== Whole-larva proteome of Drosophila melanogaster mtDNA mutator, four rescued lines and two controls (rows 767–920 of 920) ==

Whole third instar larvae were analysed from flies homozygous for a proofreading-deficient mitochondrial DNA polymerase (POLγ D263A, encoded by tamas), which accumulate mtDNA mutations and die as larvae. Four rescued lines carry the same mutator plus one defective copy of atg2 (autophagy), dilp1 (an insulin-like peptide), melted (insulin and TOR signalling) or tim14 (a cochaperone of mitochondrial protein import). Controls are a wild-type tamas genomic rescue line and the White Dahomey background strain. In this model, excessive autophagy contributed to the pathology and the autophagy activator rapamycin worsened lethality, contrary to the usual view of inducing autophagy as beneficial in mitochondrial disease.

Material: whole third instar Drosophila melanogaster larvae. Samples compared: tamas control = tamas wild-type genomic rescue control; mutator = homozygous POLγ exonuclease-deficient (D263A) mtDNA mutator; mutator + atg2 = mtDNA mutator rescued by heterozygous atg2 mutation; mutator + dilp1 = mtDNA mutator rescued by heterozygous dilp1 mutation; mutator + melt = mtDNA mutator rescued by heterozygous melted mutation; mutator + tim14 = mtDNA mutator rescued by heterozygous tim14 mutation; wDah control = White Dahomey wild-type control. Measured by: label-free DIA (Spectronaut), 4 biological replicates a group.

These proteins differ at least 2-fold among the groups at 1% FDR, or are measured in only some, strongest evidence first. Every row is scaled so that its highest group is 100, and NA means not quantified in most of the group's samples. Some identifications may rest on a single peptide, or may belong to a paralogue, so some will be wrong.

Gene	Accession	Protein name	tamas control	mutator	mutator + atg2	mutator + dilp1	mutator + melt	mutator + tim14	wDah control
Dmel\CG2540	Q9VYK7	glutathione-specific gamma-glutamylcyclotransferase	42	46	54	78	100	92	54
Dmel\CG6432	Q9VC92	Acyl-CoA synthetase short-chain family member 3, mitochondrial	83	45	70	55	100	57	86
Dmel\CG7675	Q8T0J5	GH26851p	64	46	52	60	100	54	53
BcDNA:LD22339	Q9VMB3	5'-deoxynucleotidase HDDC2	71	38	57	62	100	76	67
NdufAF3	Q9W1H9	NADH dehydrogenase [ubiquinone] 1 alpha subcomplex assembly factor 3	47	67	71	76	100	64	41
Cpr12A	Q9VYC1	Cuticular protein 12A	61	100	57	52	39	65	90
MBD-R2	Q9VGA4	Protein MBD-R2	75	80	89	73	40	70	100
Atg8b	Q9VEG5	Autophagy-related 8b, isoform A	68	44	100	48	50	52	47
Fer2LCH	Q9VA83	Ferritin light chain	63	100	89	81	47	74	65
Ote	P20240	Otefin	61	100	63	61	46	54	74
Hayan	A8JUP7	Serine protease Hayan	85	73	64	66	44	78	100
Mpc2a	Q9VHB1	Mitochondrial pyruvate carrier	59	55	65	84	100	88	42
CG7601	Q9Y140	Dehydrogenase/reductase SDR family protein 7-like	51	60	60	100	81	81	46
Dmel\CG5080	Q7K3E2	LD34147p	46	100	64	65	44	64	54
mRpS24	Q9VCC3	Small ribosomal subunit protein uS3m	100	49	58	72	83	63	67
Ugt37C2	Q9VJI0	UDP-glycosyltransferase family 37 member C2, isoform A	100	46	74	92	87	78	47
312	Q9W0F9	Mitochondrial assembly of ribosomal large subunit protein 1	87	51	78	100	94	74	44
Tmem186	Q059A4	Transmembrane protein 186	62	63	100	98	84	53	42
Rab21	Q7PLE8	Rab21, isoform A	45	100	66	88	41	100	41
Dmel\CG7800	Q9VHV3	FI02011p	62	88	84	45	43	58	100
Mcm7	Q9XYU0	DNA replication licensing factor Mcm7	67	63	90	61	44	65	100
fs(1)h	P13709	Homeotic protein female sterile	76	84	65	57	44	47	100
Ccp84Ag	O97064	Ccp84Ag	65	85	79	46	88	100	86
mRpL37	Q9VGW9	Large ribosomal subunit protein mL37	75	48	71	74	100	71	57
mRpL46	Q9W086	Large ribosomal subunit protein mL46	78	44	64	67	100	55	65
Tdc1	A1Z6N2	FI02861p	48	79	50	80	100	92	38
Tep2	Q9VLY9	CD109 antigen	69	100	70	70	44	76	99
PH4alphaSG1	Q9VA63	procollagen-proline 4-dioxygenase	68	100	44	62	79	81	53
Hydr1	A1Z7Q7	Alpha/beta hydrolase 1, isoform A	48	61	65	100	64	88	48
EG:63B12.11	Q9W551	GEO02601p1	90	40	74	86	100	62	51
AANATL2	Q9VMG0	Arylalkylamine N-acetyltransferase-like 2	100	44	54	47	84	54	82
CG1961	Q9VZ33	apyrase	49	48	60	100	96	88	43
Jon25Biii	Q9VMX9	Jonah 25Biii	45	40	64	86	100	71	49
hoe1	F0JAH7	Hoepel1, isoform H	46	77	86	90	49	100	81
VGlut2	Q7K2N3	Sialin	48	68	81	100	90	89	66
Cpr64Ad	Q9VZF9	Cuticular protein 64Ad	63	77	67	41	100	91	68
Dmel\CG3588	M9PGW5	Uncharacterized protein, isoform I	75	74	100	70	47	96	86
p38c	P83100	Putative mitogen-activated protein kinase 14C	69	88	95	100	77	93	49
mRpL41	Q7JZM8	Large ribosomal subunit protein mL41	78	46	70	72	100	72	64
mRpL39	Q9VUJ0	Large ribosomal subunit protein mL39	74	50	82	85	100	74	64
Dmel\CG12848	Q9W114	IP05433p	88	39	58	60	100	64	50
BcDNA:AT13707	A1Z8I8	Uncharacterized protein, isoform E	76	45	61	85	100	77	71
Prestin	Q9VVM6	FI18412p1	57	88	76	78	71	100	45
mip40	Q7K159	LD06557p	83	86	84	85	42	80	100
Dmel\CG30339	Q8SXR4	RE54230p	67	52	68	75	100	83	49
Spn88Eb	Q9VFC1	CG6687 protein	100	85	71	80	100	47	79
Ugt37A2	Q9VG30	UDP-glycosyltransferase family 37 member A2	47	46	59	100	72	95	48
Cals	Q9V498	Calsyntenin-1	88	100	77	57	83	40	76
v	P20351	Tryptophan 2,3-dioxygenase	84	61	53	68	82	48	100
mRpS18B	Q9VIN9	Small ribosomal subunit protein mS40	71	40	70	74	100	65	47
kuk	Q8SX89	Kugelkern, isoform A	82	100	84	73	40	60	98
Arlr	Q9VZ49	Endoribonuclease Arlr	100	91	69	71	49	73	91
hebe	Q7K568	GH10642p	54	63	66	94	100	94	45
Dmel\CG13124	Q8MRQ1	GH06222p	41	87	79	100	64	99	54
CG4666	Q9W440	Protein THEM6	100	56	59	53	86	42	90
13506	Q9W259	FI23916p1	48	77	70	87	54	100	62
ImpL2	Q09024	Neural/ectodermal development factor IMP-L2	63	100	70	65	39	55	60
Mayo	Q8SZ78	Mayo	42	54	88	82	68	100	64
Acox57D-d	Q9W2G8	Acyl-coenzyme A oxidase	64	42	56	57	51	49	100
Idgf3	Q8MLZ7	Chitinase-like protein Idgf3	68	100	72	75	46	76	70
Dmel\CG33965	Q2MGL9	RT07682p	43	55	92	86	100	92	45
Npc2e	Q9VH33	Niemann-Pick type C-2e	100	NA	NA	NA	24	89	42
Dmel\CG5114	Q9VUI8	GM02567p	82	44	100	87	83	62	90
mRpS5	Q8SYP9	Small ribosomal subunit protein uS5m	76	41	71	69	100	53	76
Dhrs4	Q9VRJ4	Dehydrogenase/reductase 4	57	47	63	61	100	68	55
Dmel\CG9135	Q9VMI5	CG9135 protein	82	100	73	66	50	58	88
brm	P25439	ATP-dependent helicase brm	93	89	71	64	48	67	100
BcDNA:RH38235	Q7KVI9	Uncharacterized protein, isoform B	73	85	59	50	48	72	100
Dmel\CG10031	Q9VQU0	BPTI/Kunitz inhibitor domain-containing protein	41	100	78	79	53	84	58
Dmel\CG1648	Q7K2P3	GH20817p	52	91	72	54	49	63	100
S2P	Q7JZ56	Membrane-bound transcription factor site-2 protease	81	100	41	86	NA	89	68
fau	C0HK95	Protein anoxia up-regulated	81	63	83	64	46	72	100
Cpsf100	Q9V3D6	Probable cleavage and polyadenylation specificity factor subunit 2	71	93	82	100	43	84	72
LManVI	Q9VLH9	Alpha-mannosidase	56	47	86	100	97	81	43
Octbeta2R	Q4LBB9	Octopamine receptor beta-2R	82	42	58	48	40	45	100
mRpL1	Q9VHT5	Large ribosomal subunit protein uL1m	86	45	87	80	100	66	64
CG14762-RA	D0Z756	MIP14966p	43	100	51	68	43	76	53
RAF2	Q9VV52	LD37257p	100	89	100	59	63	41	99
Dmel\CG12560	Q9VLU3	IP09231p	73	47	100	70	52	65	54
Ibf1	A0A0B4LGV6	Insulator binding factor 1, isoform B	54	72	100	79	62	50	80
Sod3	Q7JR71	Extracellular superoxide dismutase [Cu-Zn]	71	100	78	75	50	82	86
Dmel\CG34150	Q0KI15	Complex III assembly factor LYRM7	48	71	82	93	100	59	43
ORMDL	Q9VP04	ORM1-like protein	50	53	57	100	52	79	65
Acer	Q9VLJ6	Angiotensin-converting enzyme-related protein	95	96	74	76	48	71	100
Mipp2	Q9W438	Multiple inositol polyphosphate phosphatase 1	46	100	68	80	76	83	56
Yqy	Q9VWJ0	SD10554p	60	49	95	100	84	98	58
Ms	P61849	Dromyosuppressin	42	80	74	100	67	87	57
Srrm234	A8JNI2	Serine-arginine repetitive matrix 2/3/4, isoform F	42	100	75	84	56	78	63
Dmel\CG17127	Q9VKQ2	Uncharacterized protein, isoform A	68	67	58	57	100	78	47
Chchd2	Q9VX77	Coiled-coil-helix-coiled-coil-helix domain containing 2, isoform A	58	96	100	83	81	88	43
Nepl4	Q9VME6	Neprilysin-like 4	44	100	90	72	76	78	47
Dmel\CG2641	Q9VI00	FI24305p1	100	95	46	89	44	62	91
BcDNA:RE30174	Q9VZZ6	CG16985 protein	67	53	100	88	72	76	47
mRpS31	Q9VUX1	Small ribosomal subunit protein mS31	85	43	70	61	100	72	68
ref(2)P	P14199	Protein ref(2)P	72	79	68	74	47	100	91
Dmel\CG9356	Q9VHE3	GH05665p	NA	66	74	92	49	NA	100
CG11740	Q9VHQ4	RE08932p	43	44	92	84	100	85	58
mRpL32	Q9V9Z1	Large ribosomal subunit protein bL32m	82	60	NA	50	85	44	100
Idgf5	Q8T0R7	Chitinase-like protein Idgf5	61	73	78	73	43	68	100
sn	Q24524	Protein singed	73	100	50	49	49	47	61
Obp56a	Q9V8Y2	General odorant-binding protein 56a	58	88	61	70	86	100	49
flap	A0A0B4KFX8	Flapper, isoform C	48	83	59	65	66	100	54
Hmbs	Q9W0G4	hydroxymethylbilane synthase	75	49	69	69	100	65	56
loj	Q9VRU2	LD30746p	72	43	60	60	100	55	74
mip130	Q9W542	LD07342p	93	100	89	75	47	84	92
Tom5	Q8IRD0	RH17559p	63	50	73	66	100	71	46
Dmel\CG7231	Q8MQP2	MIP16184p	63	93	100	72	49	89	86
Dmel\CG10550	Q9VBS7	Uncharacterized protein, isoform B	47	47	60	72	100	91	57
Flad1	Q8IR76	FAD synthase	58	57	50	64	100	48	47
Cpr11A	Q9VYM5	Cuticular protein 11A	50	46	51	79	49	100	47
ZnT63C	M9PEG6	Zinc transporter 63C, isoform F	100	65	76	60	56	50	88
PheRS-m	O16129	Probable phenylalanine--tRNA ligase, mitochondrial	63	55	73	100	93	66	46
BcDNA:RH27395	A0A0B4K7G1	Uncharacterized protein, isoform N	79	96	74	63	50	63	100
mRpL15	Q9VPF6	Large ribosomal subunit protein uL15m	82	49	74	75	100	65	59
Ugt303B1	Q9VCL4	IP12025p	79	79	62	53	48	57	100
Dmel\CG9993	Q9W2R1	Uncharacterized protein	71	48	80	100	92	86	60
Dmel\CG18858	Q9I7L9	Uncharacterized protein, isoform A	100	93	71	60	49	61	65
AcCoAS	Q9VP61	Acetyl-coenzyme A synthetase	65	65	94	100	96	73	48
Dmel\CG9451	Q9VW00	GH28721p	70	73	69	91	100	84	49
mRpS29	Q9W253	Small ribosomal subunit protein mS29	69	47	60	66	100	65	53
Cpr64Ab	Q9VZG1	Cuticular protein 64Ab	70	77	73	48	100	96	73
CG14261	A0A0B4LHR8	Uncharacterized protein, isoform G	78	79	100	49	50	62	86
Fam114A	Q9VF39	FI01459p	73	70	73	50	63	60	100
mRpL51	Q9VLJ9	Large ribosomal subunit protein mL51	75	55	94	100	98	62	49
Dmel\CG2076	Q9VZ34	RH72958p	46	100	71	75	56	67	53
Fer1HCH	Q7KRU8	Ferritin heavy chain	68	100	82	87	46	65	59
Pebp1	Q9VD01	LP12095p	81	48	59	77	100	87	63
Snap24	Q9VH76	Synaptosomal-associated protein	49	82	54	60	61	68	100
Dmel\CG12024	M9MRY7	Uncharacterized protein, isoform C	100	72	67	66	49	65	90
cutlet	Q8IQ05	Chromosome transmission fidelity protein 18 homolog	88	75	73	75	68	48	100
CG8775	Q9VFW7	glutamyl aminopeptidase	49	73	86	93	100	86	63
LD24471	O77477	LD24471p	84	49	61	59	100	68	73
Smyd4-3	A1Z8L3	SET and MYND domain containing, class 4, member 3	50	50	65	69	100	73	55
Cyp4d14	O46051	Probable cytochrome P450 4d14	76	48	88	93	96	100	65
Cubn2	Q9VTP0	Cubilin 2	48	63	50	78	100	64	51
Sec61beta	Q7JZN0	Protein transport protein Sec61 subunit beta	82	49	85	69	100	65	80
CT15357	Q9W128	RE54577p	74	50	74	92	100	79	54
Dmel\CG7025	Q9VLZ1	Peptidase M14 domain-containing protein	49	74	76	71	69	100	60
Dmel\CG16758	M9ND26	Purine nucleoside phosphorylase	82	62	52	50	95	53	100
CG17338	Q8MT77	LD28489p	48	54	88	100	79	66	53
Coq7	Q9W3W4	5-demethoxyubiquinone hydroxylase, mitochondrial	60	85	100	80	48	80	93
Zfrp8	Q9W1A3	Zinc finger protein RP-8, isoform A	93	48	61	68	100	61	67
Alg9	Q9VBV8	Alpha-1,2-mannosyltransferase Alg9	83	100	71	75	50	86	99
Arms	A0A0B4LH32	Ankyrin repeat-rich membrane spanning, isoform I	50	64	100	93	51	97	67
mRpL44	Q9VNC1	Large ribosomal subunit protein mL44	77	50	83	80	100	77	69
Dmel\CG3734	Q8SXS7	RE36938p	84	49	76	75	100	97	65
Smurf	Q9V853	E3 ubiquitin-protein ligase Smurf1	50	68	83	89	56	100	76
Golgin84	Q8SZ63	Golgin-84	70	76	87	68	50	59	100
Tcs5	Q9VRJ6	non-specific serine/threonine protein kinase	71	83	100	98	65	79	50
EndoB	A8DYJ0	Endophilin B, isoform D	77	100	83	63	50	85	77
BomBc2	A1ZB61	Bomanin bicipital 2, isoform A	33	100	43	38	33	58	NA
EG:171D11.2	Q8SWW9	LD18126p	33	NA	NA	NA	87	100	58
Nckx30C	Q9U6A0	Sodium/potassium/calcium exchanger Nckx30C	NA	59	42	85	100	68	NA
Dmel\CG18563	Q9VJD6	LP21446p	99	NA	NA	NA	NA	NA	100